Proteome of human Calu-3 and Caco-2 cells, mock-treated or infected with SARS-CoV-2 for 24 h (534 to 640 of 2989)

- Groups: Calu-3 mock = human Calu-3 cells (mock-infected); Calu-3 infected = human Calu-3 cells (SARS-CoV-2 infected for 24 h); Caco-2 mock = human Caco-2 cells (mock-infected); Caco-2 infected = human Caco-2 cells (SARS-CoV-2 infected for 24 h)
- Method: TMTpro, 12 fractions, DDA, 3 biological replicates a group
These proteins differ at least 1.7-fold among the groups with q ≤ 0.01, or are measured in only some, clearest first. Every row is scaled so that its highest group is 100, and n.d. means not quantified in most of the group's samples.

symbol,protein_name,Calu-3 mock,Calu-3 infected,Caco-2 mock,Caco-2 infected
CANX,Calnexin,100,78,35,37
LNPEP,Leucyl-cystinyl aminopeptidase,100,84,35,38
TMED10,Transmembrane emp24 domain-containing protein 10,100,80,35,36
PPP2R1B,Serine/threonine-protein phosphatase 2A 65 kDa regulatory subunit A beta isoform,36,37,100,97
SYNM,Synemin,100,60,28,29
DOCK9,Dedicator of cytokinesis protein 9,32,35,100,96
PBLD,Phenazine biosynthesis-like domain-containing protein,32,50,100,97
DBI,Acyl-CoA-binding protein,25,58,100,84
SELENOT,Thioredoxin reductase-like selenoprotein T,100,87,37,35
TXN,Thioredoxin,31,64,100,90
AHCYL2,Adenosylhomocysteinase 3,48,100,35,35
TCAF1,TRPM8 channel-associated factor 1,36,43,99,100
SMAP,Small acidic protein,28,54,100,85
ANXA2,Annexin A2,93,100,36,34
VEZT,Vezatin,100,74,33,34
IDS,Iduronate 2-sulfatase,100,70,28,29
SPCS2,Signal peptidase complex subunit 2,100,73,35,39
PHPT1,14 kDa phosphohistidine phosphatase,30,46,100,98
POLR1F,DNA-directed RNA polymerase I subunit RPA43,100,83,36,38
COPZ1,Coatomer subunit zeta-1,31,48,100,85
F3,Tissue factor,100,89,34,35
FERMT2,Fermitin family homolog 2,36,41,100,98
PSAP,Prosaposin,91,35,100,82
TCIRG1,V-type proton ATPase 116 kDa subunit a 3,100,76,28,30
PDIA4,Protein disulfide-isomerase A4,100,80,36,37
DNAH2,Dynein axonemal heavy chain 2,100,47,21,23
GNG12,Guanine nucleotide-binding protein G(I)/G(S)/G(O) subunit gamma-12,100,77,31,34
HARS1,"Histidine--tRNA ligase, cytoplasmic",35,65,100,97
BCKDK,Branched-chain alpha-ketoacid dehydrogenase kinase,100,67,33,30
NUCB1,Nucleobindin-1,100,73,34,33
MVD,Diphosphomevalonate decarboxylase,35,61,95,100
PEG10,Retrotransposon-derived protein PEG10,36,40,100,84
MRM1,"rRNA methyltransferase 1, mitochondrial",100,80,30,28
SLC25A24,Mitochondrial adenyl nucleotide antiporter SLC25A24,100,85,36,36
NCAM1,Neural cell adhesion molecule 1,39,32,100,72
UBE2L3,Ubiquitin-conjugating enzyme E2 L3,35,72,100,92
SLC39A14,Metal cation symporter ZIP14,43,36,93,100
GOT2,"Aspartate aminotransferase, mitochondrial",100,79,36,39
HINT1,Adenosine 5'-monophosphoramidase HINT1,32,68,100,94
IL1RN,Interleukin-1 receptor antagonist protein,41,100,30,34
UBE2E1,Ubiquitin-conjugating enzyme E2 E1,34,42,100,93
CHPF,Chondroitin sulfate synthase 2,100,42,33,32
FARP1,"FERM, ARHGEF and pleckstrin domain-containing protein 1",37,37,92,100
ICAM1,Intercellular adhesion molecule 1,100,91,37,39
CIB1,Calcium and integrin-binding protein 1,100,71,34,34
UBE2R2,Ubiquitin-conjugating enzyme E2 R2,34,54,100,94
ARFIP2,Arfaptin-2,36,55,94,100
ADGRG1,Adhesion G-protein coupled receptor G1,100,33,33,34
AKR1C3,Aldo-keto reductase family 1 member C3,36,100,28,28
KDSR,3-ketodihydrosphingosine reductase,100,82,34,35
PTGS2,Prostaglandin G/H synthase 2,100,52,34,35
CBX6,Chromobox protein homolog 6,100,30,37,36
HMGCS2,"Hydroxymethylglutaryl-CoA synthase, mitochondrial",36,39,93,100
PTRH1,Peptidyl-tRNA hydrolase,100,77,37,34
PAICS,Bifunctional phosphoribosylaminoimidazole carboxylase/phosphoribosylaminoimidazole succinocarboxamide synthetase,35,62,100,97
SPINT2,Kunitz-type protease inhibitor 2,100,35,47,44
MBOAT2,Membrane-bound glycerophospholipid O-acyltransferase 2,100,85,30,31
PTTG1IP,Pituitary tumor-transforming gene 1 protein-interacting protein,70,34,91,100
MPP7,MAGUK p55 subfamily member 7,37,41,100,94
PLA2G4A,Cytosolic phospholipase A2,65,100,35,34
PEPD,Xaa-Pro dipeptidase,36,63,95,100
PALMD,Palmdelphin,65,100,27,26
ABCC2,ATP-binding cassette sub-family C member 2,39,36,99,100
SCRN2,Secernin-2,35,50,99,100
CLCN3,H(+)/Cl(-) exchange transporter 3,100,74,30,36
AJUBA,LIM domain-containing protein ajuba,32,37,100,85
CKAP4,Cytoskeleton-associated protein 4,100,79,37,39
THYN1,Thymocyte nuclear protein 1,32,33,82,100
IGFBP2,Insulin-like growth factor-binding protein 2,100,43,31,34
C8orf82,UPF0598 protein C8orf82,100,86,37,38
IDE,Insulin-degrading enzyme,37,53,100,100
POMK,Protein O-mannose kinase,100,83,33,35
MAN2B1,Lysosomal alpha-mannosidase,100,76,37,37
NRG1,"Pro-neuregulin-1, membrane-bound isoform",100,81,29,30
NSD3,Histone-lysine N-methyltransferase NSD3,100,64,37,36
FKBP10,Peptidyl-prolyl cis-trans isomerase FKBP10,38,38,98,100
SLCO4A1,Solute carrier organic anion transporter family member 4A1,100,74,31,32
PEBP1,Phosphatidylethanolamine-binding protein 1,37,84,100,97
EBP,"3-beta-hydroxysteroid-Delta(8),Delta(7)-isomerase",100,83,37,40
MYOF,Myoferlin,100,88,36,37
TTC19,"Tetratricopeptide repeat protein 19, mitochondrial",100,71,37,36
KLHL42,Kelch-like protein 42,30,40,100,87
GCSH,"Glycine cleavage system H protein, mitochondrial",100,72,36,36
ATP2A2,Sarcoplasmic/endoplasmic reticulum calcium ATPase 2,100,74,37,37
PHYHIPL,Phytanoyl-CoA hydroxylase-interacting protein-like,37,40,100,97
USP22,Ubiquitin carboxyl-terminal hydrolase 22,46,36,100,95
ALOX5,Polyunsaturated fatty acid 5-lipoxygenase,86,100,36,35
GALNT2,Polypeptide N-acetylgalactosaminyltransferase 2,100,67,34,36
ATG3,Ubiquitin-like-conjugating enzyme ATG3,36,59,100,94
TTYH3,Protein tweety homolog 3,100,55,34,32
PDK3,"[Pyruvate dehydrogenase (acetyl-transferring)] kinase isozyme 3, mitochondrial",100,76,35,31
PDZK1,Na(+)/H(+) exchange regulatory cofactor NHE-RF3,38,39,100,100
CA13,Carbonic anhydrase 13,30,49,100,86
FNTA,Protein farnesyltransferase/geranylgeranyltransferase type-1 subunit alpha,37,55,100,98
CEBPA,CCAAT/enhancer-binding protein alpha,34,38,100,100
TPM4,Tropomyosin alpha-4 chain,37,35,100,93
TEX30,Testis-expressed protein 30,36,41,94,100
JAG1,Protein jagged-1,100,74,33,32
RANBP6,Ran-binding protein 6,30,38,85,100
HSP90B1,Endoplasmin,100,74,34,35
UQCRB,Cytochrome b-c1 complex subunit 7,100,80,37,39
TLN1,Talin-1,37,51,100,98
MAP7D2,MAP7 domain-containing protein 2,37,42,100,92
LRIG3,Leucine-rich repeats and immunoglobulin-like domains protein 3,100,55,28,27
SOD1,Superoxide dismutase [Cu-Zn],34,90,100,94
UBE2K,Ubiquitin-conjugating enzyme E2 K,37,52,100,97
HSPB8,Heat shock protein beta-8,34,33,90,100